# Proteome along the mouse embryonic tail: posterior presomitic mesoderm, anterior presomitic mesoderm and newly formed somites at E10.5

Tails of E10.5 mouse embryos were cut into three regions: the posterior presomitic mesoderm near the tail bud, the anterior presomitic mesoderm, and the most recently formed somites. Pieces from several embryos were pooled for each region. The presomitic mesoderm is unsegmented paraxial mesoderm. Posterior gradients of Wnt and FGF signalling, opposed by anterior retinoic acid, together with oscillating Notch activity, set where and when it buds off somites at its anterior end. Somites later give rise to vertebrae, skeletal muscle and dermis.

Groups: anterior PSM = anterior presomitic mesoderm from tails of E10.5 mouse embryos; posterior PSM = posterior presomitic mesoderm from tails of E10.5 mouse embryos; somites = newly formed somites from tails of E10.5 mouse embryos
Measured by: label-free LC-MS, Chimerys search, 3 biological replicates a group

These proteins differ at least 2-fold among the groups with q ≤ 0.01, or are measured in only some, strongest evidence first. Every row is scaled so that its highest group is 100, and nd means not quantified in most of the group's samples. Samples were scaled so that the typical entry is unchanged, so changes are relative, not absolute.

Tbxt (T-box transcription factor T): anterior PSM = 13, posterior PSM = 100, somites = 2; Foxc2 (Forkhead box protein C2): anterior PSM = 58, posterior PSM = 4, somites = 100; Lmo2 (Rhombotin-2): anterior PSM = 33, posterior PSM = 100, somites = 9; Mt3 (Metallothionein-3): anterior PSM = 18, posterior PSM = 100, somites = 5; B4gat1 (Beta-1,4-glucuronyltransferase 1): anterior PSM = 4, posterior PSM = 100, somites = 25; Nr2f2 (COUP transcription factor 2): anterior PSM = 27, posterior PSM = 6, somites = 100; Fbn2 (Fibrillin-2): anterior PSM = 42, posterior PSM = 12, somites = 100; Lama4 (Laminin subunit alpha-4): anterior PSM = 66, posterior PSM = 8, somites = 100; Cdx2 (Homeobox protein CDX-2): anterior PSM = 30, posterior PSM = 100, somites = 10; Evx1 (Homeobox even-skipped homolog protein 1): anterior PSM = 17, posterior PSM = 100, somites = 7; Meox1 (Homeobox protein MOX-1): anterior PSM = 22, posterior PSM = 5, somites = 100.
Cyp26a1 (Cytochrome P450 26A1): anterior PSM = 13, posterior PSM = 100, somites = 10; Smtnl2 (Smoothelin-like protein 2): anterior PSM = 19, posterior PSM = 100, somites = 13; Greb1l (GREB1-like protein): anterior PSM = 79, posterior PSM = 21, somites = 100; Mtmr7 (Phosphatidylinositol-3-phosphate phosphatase MTMR7): anterior PSM = 50, posterior PSM = 100, somites = 19; Mgst1 (Microsomal glutathione S-transferase 1): anterior PSM = 54, posterior PSM = 100, somites = 21; Notch2 (Neurogenic locus notch homolog protein 2): anterior PSM = 38, posterior PSM = 9, somites = 100; Cdx4 (Homeobox protein CDX-4): anterior PSM = 33, posterior PSM = 100, somites = 14; Fat1 (FAT atypical cadherin 1): anterior PSM = 50, posterior PSM = 100, somites = 23; Ngfr (Tumor necrosis factor receptor superfamily member 16): anterior PSM = 64, posterior PSM = 100, somites = 15; Robo2 (ROBO2 isoform a): anterior PSM = 21, posterior PSM = 100, somites = 14; Greb1 (Protein GREB1): anterior PSM = 42, posterior PSM = 100, somites = 26.
Sfn (14-3-3 protein sigma): anterior PSM = 41, posterior PSM = 100, somites = 25; Ppp1r1a (Protein phosphatase 1 regulatory subunit 1A): anterior PSM = 46, posterior PSM = 13, somites = 100; Rell1 (RELT-like protein 1): anterior PSM = 45, posterior PSM = 100, somites = 21; Cited1 (Cbp/p300-interacting transactivator with Glu/Asp-rich carboxy-terminal domain 1, isoform CRA_b): anterior PSM = 54, posterior PSM = 100, somites = 16; Fbln2 (Fibulin-2): anterior PSM = 39, posterior PSM = 100, somites = 30; Efnb2 (Ephrin-B2): anterior PSM = 67, posterior PSM = 18, somites = 100; Peg3 (Paternally-expressed gene 3 protein): anterior PSM = 41, posterior PSM = 14, somites = 100; Hspa12a (Heat shock 70 kDa protein 12A): anterior PSM = 49, posterior PSM = 10, somites = 100; Il17rd (Interleukin-17 receptor D): anterior PSM = 57, posterior PSM = 100, somites = 19; Amot (Angiomotin): anterior PSM = 31, posterior PSM = 100, somites = 22; Lamc2 (Laminin subunit gamma-2): anterior PSM = 44, posterior PSM = 100, somites = 20.
Fam133b (Protein FAM133B): anterior PSM = 100, posterior PSM = 24, somites = 71; Hoxc10 (Homeobox protein Hox-C10): anterior PSM = 44, posterior PSM = 100, somites = 31; Sh3gl2 (Endophilin-A1): anterior PSM = 31, posterior PSM = 100, somites = 17; Pcdh8 (Protocadherin-8): anterior PSM = 100, posterior PSM = 14, somites = 23; Slc2a3 (Solute carrier family 2, facilitated glucose transporter member 3): anterior PSM = 45, posterior PSM = 100, somites = 35; Slc9a6 (Sodium/hydrogen exchanger 6): anterior PSM = 17, posterior PSM = 28, somites = 100; Pja1 (E3 ubiquitin-protein ligase Praja-1): anterior PSM = 48, posterior PSM = 100, somites = 26; Slc20a2 (Sodium-dependent phosphate transporter 2): anterior PSM = 18, posterior PSM = 100, somites = 43; Hoxb13 (Homeobox protein Hox-B13): anterior PSM = 42, posterior PSM = 100, somites = 18; Phactr2 (Phosphatase and actin regulator): anterior PSM = 40, posterior PSM = 100, somites = 27; Wnt5a (Protein Wnt-5a): anterior PSM = 72, posterior PSM = 100, somites = 31.
Dach1 (Dachshund homolog 1): anterior PSM = 100, posterior PSM = 21, somites = 96; Foxp1 (Forkhead box protein P1): anterior PSM = 48, posterior PSM = 31, somites = 100; Sp8 (Sp8 protein): anterior PSM = 48, posterior PSM = 100, somites = 30; Pitrm1 (Presequence protease, mitochondrial): anterior PSM = 61, posterior PSM = 100, somites = 42; Limch1 (LIM and calponin homology domains-containing protein 1): anterior PSM = 50, posterior PSM = 100, somites = 33; Cobll1 (Cordon-bleu protein-like 1): anterior PSM = 93, posterior PSM = 100, somites = 31; Epha2 (Ephrin type-A receptor 2): anterior PSM = 76, posterior PSM = 100, somites = 33; Fzd7 (Fzd7 protein): anterior PSM = 90, posterior PSM = 41, somites = 100; Ezr (Ezrin): anterior PSM = 62, posterior PSM = 100, somites = 42; Rex1bd (Required for excision 1-B domain-containing protein): anterior PSM = 76, posterior PSM = 29, somites = 100; Tle5 (TLE family member 5): anterior PSM = 54, posterior PSM = 100, somites = 28.
Fzd2 (Frizzled-2): anterior PSM = 65, posterior PSM = 24, somites = 100; Prorp (Mitochondrial ribonuclease P catalytic subunit): anterior PSM = 38, posterior PSM = 22, somites = 100; Usp22 (Ubiquitin carboxyl-terminal hydrolase 22): anterior PSM = 69, posterior PSM = 23, somites = 100; Spock2 (Testican-2): anterior PSM = 85, posterior PSM = 100, somites = 27; Irs2 (Insulin receptor substrate 2): anterior PSM = 27, posterior PSM = 100, somites = 36; Cpm (Carboxypeptidase M): anterior PSM = 83, posterior PSM = 21, somites = 100; Abat (4-aminobutyrate aminotransferase, mitochondrial): anterior PSM = 80, posterior PSM = 100, somites = 22; Pknox2 (Homeobox protein PKNOX2): anterior PSM = 53, posterior PSM = 29, somites = 100; Q9D8S2 (AP complex subunit beta): anterior PSM = 78, posterior PSM = 26, somites = 100; Rab4b (Putative uncharacterized protein): anterior PSM = 100, posterior PSM = 54, somites = 29; Lrba (Lipopolysaccharide-responsive and beige-like anchor protein): anterior PSM = 56, posterior PSM = 100, somites = 34.
Lum (Lumican): anterior PSM = 32, posterior PSM = 100, somites = 36; Fignl2 (Fidgetin-like protein 2): anterior PSM = 77, posterior PSM = 29, somites = 100; Acadl (Long-chain-specific acyl-CoA dehydrogenase, mitochondrial): anterior PSM = 65, posterior PSM = 100, somites = 45; Dmgdh (Dimethylglycine dehydrogenase): anterior PSM = 44, posterior PSM = 100, somites = 30; Sumo2 (Small ubiquitin-related modifier 2): anterior PSM = 54, posterior PSM = 100, somites = 36; Usp30 (Ubiquitin carboxyl-terminal hydrolase 30): anterior PSM = 76, posterior PSM = 100, somites = 34; Ndufaf6 (NADH dehydrogenase (ubiquinone) complex I, assembly factor 6): anterior PSM = 50, posterior PSM = 30, somites = 100; Zfp84 (Zinc finger protein 84): anterior PSM = 38, posterior PSM = 100, somites = 31; Trps1 (Zinc finger transcription factor Trps1): anterior PSM = 66, posterior PSM = 100, somites = 44; Celsr1 (Cadherin EGF LAG seven-pass G-type receptor 1): anterior PSM = 43, posterior PSM = 100, somites = 39; Serpine2 (Glia-derived nexin): anterior PSM = 66, posterior PSM = 100, somites = 41.
Foxp4 (Forkhead box protein P4): anterior PSM = 40, posterior PSM = 30, somites = 100; Plekhg5 (Pleckstrin homology domain-containing family G member 5): anterior PSM = 36, posterior PSM = 100, somites = 28; Golt1b (Vesicle transport protein GOT1B): anterior PSM = 74, posterior PSM = 27, somites = 100; Uaca (Uveal autoantigen with coiled-coil domains and ankyrin repeats): anterior PSM = 54, posterior PSM = 100, somites = 36; Col15a1 (Collagen alpha-1(XV) chain): anterior PSM = 59, posterior PSM = 37, somites = 100; Hapln3 (Hyaluronan and proteoglycan link protein 3): anterior PSM = 57, posterior PSM = 100, somites = 33; Gap43 (Neuromodulin): anterior PSM = 34, posterior PSM = 100, somites = 57; Plvap (Plasmalemma vesicle associated protein): anterior PSM = 54, posterior PSM = 30, somites = 100; Smarcd3 (SWI/SNF-related matrix-associated actin-dependent regulator of chromatin subfamily D member 3): anterior PSM = 100, posterior PSM = 34, somites = 80; Hmcn1 (Hemicentin-1): anterior PSM = 36, posterior PSM = 41, somites = 100; Gfpt2 (Glutamine--fructose-6-phosphate aminotransferase [isomerizing] 2): anterior PSM = 85, posterior PSM = 27, somites = 100.
Insr (Tyrosine-protein kinase receptor): anterior PSM = 47, posterior PSM = 100, somites = 32; Mest (Mesoderm specific transcript, isoform CRA_a): anterior PSM = 57, posterior PSM = 34, somites = 100; Fzd10 (Frizzled-10 like protein): anterior PSM = 100, posterior PSM = 96, somites = 34; Plpp3 (Phospholipid phosphatase 3): anterior PSM = 38, posterior PSM = 27, somites = 100; Ptprj (Receptor-type tyrosine-protein phosphatase eta): anterior PSM = 100, posterior PSM = 32, somites = 80; Rab8b (RAB8B, member RAS oncogene family): anterior PSM = 69, posterior PSM = 100, somites = 41; Rflnb (Refilin-B): anterior PSM = 85, posterior PSM = 32, somites = 100; Uchl1 (Ubiquitin carboxyl-terminal hydrolase isozyme L1): anterior PSM = 57, posterior PSM = 100, somites = 45; A2m (Alpha-2-macroglobulin-P): anterior PSM = 30, posterior PSM = 100, somites = 56; Slc38a4 (Sodium-coupled neutral amino acid transporter 4): anterior PSM = 49, posterior PSM = 33, somites = 100; Pdia5 (Protein disulfide-isomerase A5): anterior PSM = 62, posterior PSM = 100, somites = 47.
Rnf213 (E3 ubiquitin-protein ligase RNF213): anterior PSM = 100, posterior PSM = 38, somites = 83; Epha1 (Ephrin type-A receptor 1): anterior PSM = 72, posterior PSM = 100, somites = 36; Ptk7 (Inactive tyrosine-protein kinase 7): anterior PSM = 76, posterior PSM = 100, somites = 48; Ggnbp2 (Gametogenetin-binding protein 2): anterior PSM = 100, posterior PSM = 35, somites = 52; Pitpnc1 (Cytoplasmic phosphatidylinositol transfer protein 1): anterior PSM = 84, posterior PSM = 34, somites = 100; Parp12 (Putative uncharacterized protein): anterior PSM = 65, posterior PSM = 100, somites = 38; Dnmbp (Dynamin-binding protein): anterior PSM = 44, posterior PSM = 100, somites = 32; Frmd6 (FERM domain-containing protein 6): anterior PSM = 91, posterior PSM = 35, somites = 100; Krt18 (Keratin, type I cytoskeletal 18): anterior PSM = 54, posterior PSM = 100, somites = 44; Qsox1 (Sulfhydryl oxidase 1): anterior PSM = 80, posterior PSM = 100, somites = 34; Hoxa13 (Homeobox protein Hox-A13): anterior PSM = 76, posterior PSM = 100, somites = 45.
Ndrg1 (N-myc downstream regulated gene 1): anterior PSM = 55, posterior PSM = 100, somites = 38; Cd40 (Tumor necrosis factor receptor superfamily member 5): anterior PSM = 61, posterior PSM = 100, somites = 34; Sall3 (Sal-like protein 3): anterior PSM = 47, posterior PSM = 100, somites = 35; Baz1a (Bromodomain adjacent to zinc finger domain protein 1A): anterior PSM = 100, posterior PSM = 38, somites = 99; Ptpn6 (Tyrosine-protein phosphatase non-receptor type): anterior PSM = 69, posterior PSM = 100, somites = 43; Irs1 (Insulin receptor substrate 1): anterior PSM = 95, posterior PSM = 100, somites = 43; Cthrc1 (Collagen triple helix repeat containing 1): anterior PSM = 50, posterior PSM = 39, somites = 100; Ripk3 (Receptor-interacting serine/threonine-protein kinase 3): anterior PSM = 68, posterior PSM = 100, somites = 42; Aldoc (Fructose-bisphosphate aldolase C): anterior PSM = 37, posterior PSM = 100, somites = 36; Nbdy (RIKEN cDNA 2210013O21 gene): anterior PSM = 46, posterior PSM = 100, somites = 38; Setd1b (Histone-lysine N-methyltransferase SETD1B): anterior PSM = 100, posterior PSM = 34, somites = 79.
Pitpnm2 (Membrane-associated phosphatidylinositol transfer protein 2): anterior PSM = 54, posterior PSM = 100, somites = 45; Cgn (Cingulin): anterior PSM = 39, posterior PSM = 100, somites = 48; Tbc1d7 (TBC1 domain family member 7): anterior PSM = 100, posterior PSM = 35, somites = 81; Coprs (Coordinator of PRMT5 and differentiation stimulator): anterior PSM = 59, posterior PSM = 100, somites = 34; Gabarapl2 (Gamma-aminobutyric acid receptor-associated protein-like 2): anterior PSM = 38, posterior PSM = 100, somites = 33; Pafah1b2 (Platelet-activating factor acetylhydrolase IB subunit alpha2): anterior PSM = 78, posterior PSM = 36, somites = 100; Unk (RING finger protein unkempt homolog): anterior PSM = 43, posterior PSM = 100, somites = 33; Ap5m1 (AP-5 complex subunit mu-1): anterior PSM = 45, posterior PSM = 100, somites = 33; Bclaf3 (BCLAF1 and THRAP3 family member 3): anterior PSM = 62, posterior PSM = 100, somites = 38; Cast (Calpastatin): anterior PSM = 55, posterior PSM = 100, somites = 48; Epha4 (Ephrin type-A receptor 4): anterior PSM = 79, posterior PSM = 100, somites = 44.
Acot7 (Cytosolic acyl coenzyme A thioester hydrolase): anterior PSM = 52, posterior PSM = 100, somites = 48; Eml2 (Echinoderm microtubule-associated protein-like 2): anterior PSM = 75, posterior PSM = 100, somites = 45; Pbx1 (Pre-B-cell leukemia transcription factor 1): anterior PSM = 77, posterior PSM = 48, somites = 100; Camsap3 (Calmodulin-regulated spectrin-associated protein 3): anterior PSM = 52, posterior PSM = 100, somites = 35; Alg2 (Alpha-1,3/1,6-mannosyltransferase ALG2): anterior PSM = 57, posterior PSM = 35, somites = 100; Crabp1 (Cellular retinoic acid-binding protein 1): anterior PSM = 100, posterior PSM = 48, somites = 98; Stard10 (Stard10 protein): anterior PSM = 100, posterior PSM = 93, somites = 42; Igfbp5 (Insulin-like growth factor binding protein 5, isoform CRA_a): anterior PSM = 53, posterior PSM = 43, somites = 100; Shroom3 (Protein Shroom3): anterior PSM = 60, posterior PSM = 35, somites = 100; Hebp1 (Heme binding protein 1): anterior PSM = 100, posterior PSM = 84, somites = 43; Itga1 (Integrin alpha-1): anterior PSM = 100, posterior PSM = 43, somites = 80.
Gja1 (Gap junction alpha-1 protein): anterior PSM = 72, posterior PSM = 100, somites = 45; Serf2 (Small EDRK-rich factor 2): anterior PSM = 45, posterior PSM = 100, somites = 36; Epcam (Epithelial cell adhesion molecule): anterior PSM = 65, posterior PSM = 100, somites = 43; Mcam (Cell surface glycoprotein MUC18): anterior PSM = 73, posterior PSM = 45, somites = 100; Abcb8 (Mitochondrial potassium channel ATP-binding subunit): anterior PSM = 84, posterior PSM = 100, somites = 39; Pgm5 (Phosphoglucomutase-like protein 5): anterior PSM = 50, posterior PSM = 41, somites = 100; env (Putative envelope protein): anterior PSM = 83, posterior PSM = 36, somites = 100; Amph (Amphiphysin): anterior PSM = 70, posterior PSM = 100, somites = 41; Pax3 (Putative uncharacterized protein): anterior PSM = 66, posterior PSM = 40, somites = 100; Stab1 (Stabilin-1): anterior PSM = 50, posterior PSM = 49, somites = 100; Ndrg2 (Protein NDRG2): anterior PSM = 66, posterior PSM = 100, somites = 42.
Osbpl8 (Oxysterol-binding protein-related protein 8): anterior PSM = 93, posterior PSM = 44, somites = 100; Serpinf2 (Serine (Or cysteine) peptidase inhibitor, clade F, member 2, isoform CRA_c): anterior PSM = 52, posterior PSM = 100, somites = 37; Trim9 (E3 ubiquitin-protein ligase TRIM9): anterior PSM = 83, posterior PSM = 100, somites = 42; Ak6 (Adenylate kinase isoenzyme 6): anterior PSM = 39, posterior PSM = 86, somites = 100; Fign (Fidgetin): anterior PSM = 49, posterior PSM = 37, somites = 100; Plxnd1 (Plexin-D1): anterior PSM = 58, posterior PSM = 40, somites = 100; Rasip1 (Ras interacting protein 1): anterior PSM = 62, posterior PSM = 44, somites = 100; Tbpl1 (TATA box-binding protein-like 1): anterior PSM = 88, posterior PSM = 43, somites = 100; Capg (Putative uncharacterized protein): anterior PSM = 67, posterior PSM = 100, somites = 45; Cd93 (Complement component C1q receptor): anterior PSM = 70, posterior PSM = 42, somites = 100; Ccs (Copper chaperone for superoxide dismutase): anterior PSM = 50, posterior PSM = 100, somites = 42.
Arfip1 (Arfaptin-1): anterior PSM = 40, posterior PSM = 100, somites = 65; Slc1a4 (Amino acid transporter): anterior PSM = 73, posterior PSM = 100, somites = 50; Golm1 (Putative uncharacterized protein): anterior PSM = 63, posterior PSM = 100, somites = 44; Pak3 (PAK3cb protein): anterior PSM = 71, posterior PSM = 42, somites = 100; Gpc6 (Glypican 6): anterior PSM = 96, posterior PSM = 47, somites = 100; Tmem167a (Protein kish-A): anterior PSM = 73, posterior PSM = 44, somites = 100; Apoa1 (Apolipoprotein A-I): anterior PSM = 55, posterior PSM = 100, somites = 46; Oxsr1 (Serine/threonine-protein kinase OSR1): anterior PSM = 67, posterior PSM = 100, somites = 42; Eno3 (Beta-enolase): anterior PSM = 59, posterior PSM = 100, somites = 48; Acy3 (N-acyl-aromatic-L-amino acid amidohydrolase (carboxylate-forming)): anterior PSM = 77, posterior PSM = 100, somites = 43; 8030462N17Rik (RIKEN cDNA 8030462N17 gene): anterior PSM = 57, posterior PSM = 100, somites = 40.
Sapcd2 (Suppressor APC domain-containing protein 2): anterior PSM = 61, posterior PSM = 100, somites = 46; Trim11 (E3 ubiquitin-protein ligase TRIM11): anterior PSM = 43, posterior PSM = 45, somites = 100; Thsd4 (Thrombospondin type-1 domain-containing protein 4): anterior PSM = 66, posterior PSM = 42, somites = 100; Ephb4 (Ephrin type-B receptor 4): anterior PSM = 71, posterior PSM = 100, somites = 47; Cdc42ep5 (Cdc42 effector protein 5): anterior PSM = 60, posterior PSM = 100, somites = 41; cytb (Cytochrome b): anterior PSM = 64, posterior PSM = 46, somites = 100; Sdhc (Succinate dehydrogenase complex, subunit C, integral membrane protein): anterior PSM = 100, posterior PSM = 42, somites = 93; Foxb1 (Forkhead box protein B1): anterior PSM = 100, posterior PSM = 99, somites = 44; Hoxd11 (Homeo box D11): anterior PSM = 81, posterior PSM = 100, somites = 50; mCG_120563 (MCG120563, isoform CRA_a): anterior PSM = 54, posterior PSM = 100, somites = 45; Pla2g7 (Platelet-activating factor acetylhydrolase): anterior PSM = 60, posterior PSM = 100, somites = 42.
Fblim1 (Filamin-binding LIM protein 1): anterior PSM = 74, posterior PSM = 100, somites = 48; Bcl2l11 (Bcl-2-like protein 11): anterior PSM = 100, posterior PSM = 43, somites = 92; Tmem245 (Transmembrane protein 245): anterior PSM = 64, posterior PSM = 100, somites = 43; Lmo7 (LIM domain only 7): anterior PSM = 94, posterior PSM = 100, somites = 44; Optn (Optineurin): anterior PSM = 63, posterior PSM = 100, somites = 43; Tln2 (Talin-2): anterior PSM = 73, posterior PSM = 100, somites = 47; Scfd2 (Putative uncharacterized protein): anterior PSM = 79, posterior PSM = 47, somites = 100; Smap (Small acidic protein): anterior PSM = 59, posterior PSM = 100, somites = 44; Timmdc1 (Complex I assembly factor TIMMDC1, mitochondrial): anterior PSM = 79, posterior PSM = 100, somites = 45; Soat1 (O-acyltransferase): anterior PSM = 87, posterior PSM = 50, somites = 100; Ppic (Peptidyl-prolyl cis-trans isomerase C): anterior PSM = 78, posterior PSM = 47, somites = 100.
Bcor (BCL-6 corepressor): anterior PSM = 67, posterior PSM = 100, somites = 48; A1E5T5 (Tctex-1): anterior PSM = 100, posterior PSM = 92, somites = 47; Frmd8 (FERM domain-containing protein 8): anterior PSM = 47, posterior PSM = 100, somites = 59; Cdk16 (PCTAIRE-motif protein kinase 1): anterior PSM = 76, posterior PSM = 44, somites = 100; Mrrf (Ribosome-recycling factor, mitochondrial): anterior PSM = 84, posterior PSM = 47, somites = 100; Hoxc13 (Homeobox protein Hox-C13): anterior PSM = 83, posterior PSM = 100, somites = 47; Fam98c (Family with sequence similarity 98, member C): anterior PSM = 65, posterior PSM = 100, somites = 49; Cyria (CYFIP-related Rac1 interactor A): anterior PSM = 61, posterior PSM = 100, somites = 48; Rbp4 (Retinol-binding protein 4): anterior PSM = 46, posterior PSM = 100, somites = 57; Cltb (Clathrin light chain): anterior PSM = 65, posterior PSM = 100, somites = 47; Prkab1 (Putative uncharacterized protein): anterior PSM = 89, posterior PSM = 49, somites = 100.
Synj1 (Synaptojanin-1): anterior PSM = 48, posterior PSM = 100, somites = 76; Arg1 (Arginase-1): anterior PSM = 50, posterior PSM = 59, somites = 100.

Posterior progenitor and tail-bud proteins peak in the posterior presomitic mesoderm. These include the T-box factor Tbxt, the caudal homeobox factors Cdx2 and Cdx4, Evx1, and the retinoic-acid-degrading enzyme Cyp26a1, which fits the known posterior Wnt/FGF domain. The somite-stage transcription factors Foxc2 and Meox1 peak in the somites, as do Notch2, Ephrin-B2 and extracellular matrix components such as fibrillin-2 and laminin alpha-4. The anterior presomitic mesoderm mostly sits between the two. Hand-dissected pieces may carry some neighbouring neural tube, surface ectoderm or blood.